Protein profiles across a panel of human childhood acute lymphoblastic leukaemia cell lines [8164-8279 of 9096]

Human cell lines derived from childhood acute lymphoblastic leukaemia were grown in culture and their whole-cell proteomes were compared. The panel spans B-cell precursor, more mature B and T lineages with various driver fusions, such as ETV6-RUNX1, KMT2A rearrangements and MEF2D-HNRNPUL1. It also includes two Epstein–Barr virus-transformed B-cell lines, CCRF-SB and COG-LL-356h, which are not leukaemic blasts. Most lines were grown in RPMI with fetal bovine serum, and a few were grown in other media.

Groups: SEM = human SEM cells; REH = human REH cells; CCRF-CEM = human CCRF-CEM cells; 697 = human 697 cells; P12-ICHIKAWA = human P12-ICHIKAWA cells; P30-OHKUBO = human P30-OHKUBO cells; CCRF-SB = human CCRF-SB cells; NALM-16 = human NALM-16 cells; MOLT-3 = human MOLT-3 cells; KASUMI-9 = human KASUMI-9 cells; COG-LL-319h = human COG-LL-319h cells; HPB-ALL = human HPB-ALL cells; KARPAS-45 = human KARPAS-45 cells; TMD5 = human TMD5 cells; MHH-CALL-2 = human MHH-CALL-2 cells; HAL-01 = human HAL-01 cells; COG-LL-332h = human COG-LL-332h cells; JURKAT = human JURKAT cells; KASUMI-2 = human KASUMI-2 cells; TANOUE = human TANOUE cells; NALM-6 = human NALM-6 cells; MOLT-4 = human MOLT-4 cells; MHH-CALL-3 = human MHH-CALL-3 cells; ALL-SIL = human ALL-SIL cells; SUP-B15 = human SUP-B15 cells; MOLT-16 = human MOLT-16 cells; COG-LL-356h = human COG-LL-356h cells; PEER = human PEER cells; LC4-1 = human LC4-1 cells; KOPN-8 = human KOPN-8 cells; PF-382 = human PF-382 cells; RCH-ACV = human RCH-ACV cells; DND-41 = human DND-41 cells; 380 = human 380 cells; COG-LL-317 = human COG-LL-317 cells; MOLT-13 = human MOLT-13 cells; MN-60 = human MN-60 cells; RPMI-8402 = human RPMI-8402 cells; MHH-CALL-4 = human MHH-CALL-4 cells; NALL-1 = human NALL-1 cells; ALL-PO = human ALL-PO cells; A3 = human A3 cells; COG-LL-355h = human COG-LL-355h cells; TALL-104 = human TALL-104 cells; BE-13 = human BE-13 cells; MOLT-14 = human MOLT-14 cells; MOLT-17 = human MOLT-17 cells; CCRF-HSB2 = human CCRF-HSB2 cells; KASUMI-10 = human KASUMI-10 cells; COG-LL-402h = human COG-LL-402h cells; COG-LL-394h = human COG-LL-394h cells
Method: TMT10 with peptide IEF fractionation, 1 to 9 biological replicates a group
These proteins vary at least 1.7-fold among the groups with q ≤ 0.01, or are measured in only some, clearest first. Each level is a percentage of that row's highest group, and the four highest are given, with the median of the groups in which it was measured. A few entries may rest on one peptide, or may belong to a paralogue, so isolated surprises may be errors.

PROM1: SEM (100), MOLT-13 (52), MOLT-3 (42), KASUMI-10 (41), median of 33 (27); POLR3GL: TANOUE (100), MOLT-3 (83), ALL-PO (82), MOLT-4 (79), median of 51 (56); CDR2L: CCRF-HSB2 (100), JURKAT (94), MOLT-14 (81), NALM-6 (57), median of 40 (32); PHLDA3: CCRF-SB (100), TALL-104 (82), COG-LL-332h (78), COG-LL-402h (67), median of 24 (26); UCP2: MN-60 (100), HPB-ALL (82), COG-LL-356h (78), MOLT-16 (78), median of 51 (43); CCDC124: MOLT-4 (100), MN-60 (98), JURKAT (97), NALM-6 (97), median of 51 (77); HMGXB3: MOLT-16 (100), MOLT-17 (84), NALM-16 (80), NALL-1 (80), median of 51 (69); ZNF232: 697 (100), SEM (97), KASUMI-9 (97), MOLT-14 (93), median of 51 (60); CARS1: SUP-B15 (100), PEER (93), BE-13 (83), MN-60 (82), median of 51 (62); CCNDBP1: SEM (100), HPB-ALL (99), KARPAS-45 (98), COG-LL-332h (98), median of 51 (60); FADD: BE-13 (100), KOPN-8 (94), P12-ICHIKAWA (90), HPB-ALL (90), median of 51 (76); ATF2: CCRF-HSB2 (100), DND-41 (92), NALL-1 (89), MOLT-3 (88), median of 51 (72).
DMAC2: KASUMI-9 (100), A3 (89), TALL-104 (73), KARPAS-45 (71), median of 51 (56); PHB2: KASUMI-10 (100), 697 (97), MN-60 (93), TANOUE (93), median of 51 (77); DIS3L2: KARPAS-45 (100), NALL-1 (100), BE-13 (98), REH (94), median of 51 (83); CISD3: TALL-104 (100), COG-LL-394h (96), A3 (84), MOLT-3 (84), median of 51 (53); SOX12: NALM-6 (100), SEM (98), NALL-1 (94), HPB-ALL (87), median of 51 (67); LRCH3: CCRF-SB (100), PEER (100), COG-LL-356h (99), RPMI-8402 (96), median of 51 (81); FAM193A: NALL-1 (100), MOLT-13 (87), COG-LL-319h (85), RCH-ACV (85), median of 51 (76); MRPL13: MN-60 (100), MOLT-14 (91), COG-LL-356h (91), NALM-16 (89), median of 51 (72); NGDN: TANOUE (100), MN-60 (98), ALL-PO (92), JURKAT (87), median of 51 (71); SAMD4A: KASUMI-2 (100), COG-LL-402h (98), NALM-16 (92), RCH-ACV (76), median of 45 (37); NR1H2: CCRF-HSB2 (100), KOPN-8 (90), P30-OHKUBO (87), TALL-104 (86), median of 51 (67); NRM: MHH-CALL-3 (100), COG-LL-394h (96), MHH-CALL-2 (93), MHH-CALL-4 (93), median of 51 (76).
FAM32A: SEM (100), DND-41 (98), REH (96), NALL-1 (95), median of 51 (83); RNF8: JURKAT (100), A3 (98), P12-ICHIKAWA (81), HPB-ALL (81), median of 51 (64); FICD: CCRF-SB (100), TALL-104 (94), TANOUE (68), MOLT-4 (68), median of 51 (50); GPN2: BE-13 (100), MHH-CALL-2 (94), TANOUE (94), HPB-ALL (94), median of 51 (77); MRPL3: MN-60 (100), 697 (86), TANOUE (85), ALL-PO (85), median of 51 (66); STARD7: KASUMI-10 (100), TMD5 (78), COG-LL-394h (78), MHH-CALL-4 (69), median of 51 (51); INSIG2: COG-LL-317 (100), JURKAT (81), HPB-ALL (73), COG-LL-355h (69), median of 51 (51); RAC1: SUP-B15 (100), A3 (92), DND-41 (87), COG-LL-355h (84), median of 51 (68); TMEM177: MN-60 (100), COG-LL-402h (96), KASUMI-9 (78), 697 (78), median of 51 (54); CCM2: COG-LL-394h (100), DND-41 (54), MHH-CALL-4 (50), MOLT-13 (50), median of 15 (40); HCFC1: MOLT-13 (100), RPMI-8402 (93), COG-LL-317 (92), COG-LL-319h (92), median of 51 (68); ACTR6: HPB-ALL (100), PF-382 (89), P12-ICHIKAWA (85), COG-LL-402h (84), median of 51 (70).
SKA2: HPB-ALL (100), MOLT-17 (95), MOLT-3 (92), MHH-CALL-3 (87), median of 51 (70); C1orf122: HPB-ALL (100), NALM-16 (100), JURKAT (98), TANOUE (95), median of 51 (70); TOM1L2: COG-LL-394h (100), ALL-PO (89), CCRF-SB (87), NALM-16 (87), median of 51 (70); CCNF: A3 (100), PF-382 (94), JURKAT (91), KOPN-8 (86), median of 51 (55); NOL7: TANOUE (100), JURKAT (99), MOLT-4 (99), ALL-PO (98), median of 51 (74); CHP1: COG-LL-355h (100), BE-13 (99), RCH-ACV (96), SUP-B15 (91), median of 51 (71); INAFM2: NALM-16 (100), RCH-ACV (98), 697 (98), NALL-1 (93), median of 34 (49); ZFPL1: KARPAS-45 (100), PEER (94), NALL-1 (92), BE-13 (89), median of 51 (73); MYL9: BE-13 (100), SUP-B15 (91), MHH-CALL-4 (88), KOPN-8 (87), median of 51 (64); WDR59: COG-LL-356h (100), PEER (92), CCRF-SB (90), P12-ICHIKAWA (86), median of 51 (72); DESI1: A3 (100), COG-LL-356h (88), TANOUE (84), JURKAT (81), median of 51 (49); RCHY1: PEER (100), RPMI-8402 (100), A3 (97), CCRF-SB (95), median of 51 (69).
LSG1: TANOUE (100), MOLT-4 (95), A3 (95), MOLT-16 (89), median of 51 (72); GABARAP: KASUMI-2 (100), REH (88), NALM-16 (78), KARPAS-45 (78), median of 51 (65); DCAF10: BE-13 (100), RPMI-8402 (96), RCH-ACV (87), 697 (86), median of 51 (65); KGD4: TALL-104 (100), TANOUE (90), CCRF-HSB2 (82), COG-LL-355h (81), median of 51 (60); ATP1B2: A3 (100), TALL-104 (85), PF-382 (83), MN-60 (80), median of 26 (58); PYURF: KASUMI-10 (100), HAL-01 (99), COG-LL-355h (89), MHH-CALL-4 (84), median of 51 (63); PIGO: P30-OHKUBO (100), JURKAT (97), COG-LL-356h (97), BE-13 (95), median of 51 (73); ZWILCH: TANOUE (100), NALM-6 (95), COG-LL-319h (94), COG-LL-402h (94), median of 51 (80); GPN3: RPMI-8402 (100), ALL-SIL (94), LC4-1 (93), JURKAT (91), median of 51 (79); HARS2: TALL-104 (100), BE-13 (97), COG-LL-355h (89), SUP-B15 (85), median of 51 (71); GRAMD1C: TANOUE (100), MN-60 (90), A3 (87), ALL-PO (84), median of 51 (62); ZNF431: ALL-PO (100), COG-LL-332h (75), CCRF-HSB2 (73), KASUMI-9 (68), median of 46 (46).
CEBPG: HPB-ALL (100), COG-LL-319h (78), 380 (76), HAL-01 (71), median of 51 (59); DBP: KARPAS-45 (100), MOLT-16 (90), 380 (88), ALL-PO (82), median of 46 (58); CCDC28A: MHH-CALL-3 (100), COG-LL-394h (95), NALL-1 (88), 380 (87), median of 51 (66); RBBP6: HPB-ALL (100), KARPAS-45 (79), DND-41 (77), COG-LL-319h (77), median of 51 (67); COMMD2: TALL-104 (100), NALM-6 (88), CCRF-SB (86), A3 (86), median of 51 (73); HERC2: MOLT-16 (100), 697 (95), BE-13 (94), MOLT-17 (92), median of 51 (80); PRDM10: NALM-6 (100), MN-60 (95), LC4-1 (80), NALL-1 (77), median of 51 (61); IRGQ: NALM-16 (100), MHH-CALL-4 (81), KASUMI-2 (80), TALL-104 (80), median of 51 (70); RUFY1: COG-LL-394h (100), KARPAS-45 (99), TALL-104 (98), MHH-CALL-3 (98), median of 51 (71); EXOC7: TALL-104 (100), REH (63), COG-LL-317 (62), CCRF-HSB2 (61), median of 51 (44); RPS19BP1: MN-60 (100), TANOUE (95), ALL-PO (94), COG-LL-356h (94), median of 51 (75); RBM48: JURKAT (100), HPB-ALL (96), SEM (94), TANOUE (86), median of 51 (75).
ERCC1: HPB-ALL (100), MOLT-17 (98), KARPAS-45 (94), MOLT-14 (87), median of 51 (68); TUSC2: JURKAT (100), A3 (91), MOLT-4 (91), RPMI-8402 (90), median of 51 (68); FAAP24: MOLT-17 (100), KASUMI-10 (95), DND-41 (78), KOPN-8 (77), median of 47 (51); UBE2Z: COG-LL-356h (100), CCRF-SB (97), COG-LL-355h (95), NALL-1 (91), median of 51 (73); PDK3: TMD5 (100), COG-LL-356h (85), KASUMI-10 (79), BE-13 (79), median of 51 (55); MRPS26: 697 (100), KASUMI-10 (92), HAL-01 (91), TANOUE (85), median of 51 (75); MBIP: HPB-ALL (100), RPMI-8402 (94), ALL-PO (86), MOLT-14 (83), median of 51 (65); ATXN7L3: COG-LL-332h (100), P12-ICHIKAWA (98), SEM (98), ALL-PO (96), median of 51 (82); SLC4A1AP: KARPAS-45 (100), A3 (95), TANOUE (94), MOLT-17 (92), median of 51 (76); RPS2: MN-60 (100), 697 (91), COG-LL-356h (81), MOLT-16 (80), median of 51 (68); DNTTIP2: TANOUE (100), ALL-PO (99), MN-60 (96), MOLT-4 (93), median of 51 (79); ZNF441: KOPN-8 (100), CCRF-HSB2 (98), KARPAS-45 (85), CCRF-CEM (85), median of 34 (67).
FAM20B: MHH-CALL-3 (100), KASUMI-2 (97), 697 (90), COG-LL-319h (89), median of 51 (70); BHLHE41: TANOUE (100), 380 (69), TMD5 (69), COG-LL-317 (41), median of 7 (41); ZNF692: ALL-PO (100), COG-LL-319h (93), HPB-ALL (91), COG-LL-356h (82), median of 51 (60); GPR108: MHH-CALL-4 (100), SUP-B15 (98), JURKAT (98), TALL-104 (90), median of 51 (73); CENPN: MHH-CALL-3 (100), COG-LL-319h (95), HPB-ALL (89), 380 (88), median of 51 (72); GSTCD: RPMI-8402 (100), DND-41 (95), HPB-ALL (90), ALL-SIL (86), median of 51 (67); GTPBP4: TANOUE (100), JURKAT (97), REH (94), A3 (94), median of 51 (75); ZNF174: TALL-104 (100), P12-ICHIKAWA (99), COG-LL-402h (98), MHH-CALL-4 (94), median of 48 (68); KHSRP: ALL-SIL (100), DND-41 (94), ALL-PO (93), KARPAS-45 (91), median of 51 (81); NDUFA5: MHH-CALL-4 (100), MN-60 (99), COG-LL-355h (93), COG-LL-402h (92), median of 51 (76); GPX3: COG-LL-394h (100), ALL-PO (87), CCRF-SB (65), 697 (64), median of 32 (32); DCAF13: ALL-PO (100), 697 (95), MN-60 (91), TANOUE (88), median of 51 (70).
RRP9: A3 (100), NALM-6 (94), ALL-PO (94), 697 (93), median of 51 (76); ZNF354C: COG-LL-332h (100), RPMI-8402 (99), COG-LL-317 (91), MOLT-13 (81), median of 24 (37); SLC25A5: KASUMI-10 (100), KARPAS-45 (73), COG-LL-394h (67), MOLT-13 (65), median of 51 (56); KLF16: 380 (100), NALM-6 (95), KASUMI-2 (90), MHH-CALL-3 (81), median of 51 (66); RIMBP3C: PEER (100), MOLT-14 (83), NALM-16 (65), BE-13 (60), median of 21 (44); REEP3: COG-LL-355h (100), COG-LL-394h (96), SEM (89), COG-LL-356h (86), median of 51 (64); L2HGDH: NALM-16 (100), COG-LL-356h (86), ALL-SIL (85), BE-13 (83), median of 51 (66); SLC25A52: MOLT-13 (100), CCRF-HSB2 (99), TMD5 (88), COG-LL-317 (83), median of 22 (67); RHOT2: 697 (100), MHH-CALL-4 (99), MN-60 (98), COG-LL-355h (96), median of 51 (78); HMGXB4: COG-LL-332h (100), COG-LL-394h (97), COG-LL-317 (96), P12-ICHIKAWA (95), median of 51 (80); MARCHF5: COG-LL-402h (100), KASUMI-9 (86), P30-OHKUBO (84), KASUMI-10 (78), median of 51 (63); IMMP2L: COG-LL-356h (100), JURKAT (99), RCH-ACV (98), MOLT-16 (98), median of 51 (69).
EMC4: A3 (100), JURKAT (95), KASUMI-10 (90), CCRF-CEM (87), median of 51 (72); GLMP: PEER (100), TALL-104 (95), CCRF-HSB2 (93), MOLT-16 (92), median of 50 (52); METTL25: TANOUE (100), CCRF-SB (79), MN-60 (74), KARPAS-45 (74), median of 51 (58); ORC1: COG-LL-394h (100), CCRF-CEM (99), BE-13 (99), MOLT-13 (98), median of 51 (79); RANBP10: CCRF-SB (100), CCRF-HSB2 (99), KASUMI-10 (97), 697 (95), median of 51 (83); GNB1: COG-LL-402h (100), MHH-CALL-4 (95), COG-LL-355h (95), TALL-104 (93), median of 51 (66); GIT2: TALL-104 (100), NALL-1 (86), MOLT-13 (86), COG-LL-394h (81), median of 51 (61); CHURC1: KASUMI-2 (100), MOLT-16 (68), NALM-6 (67), HPB-ALL (67), median of 51 (47).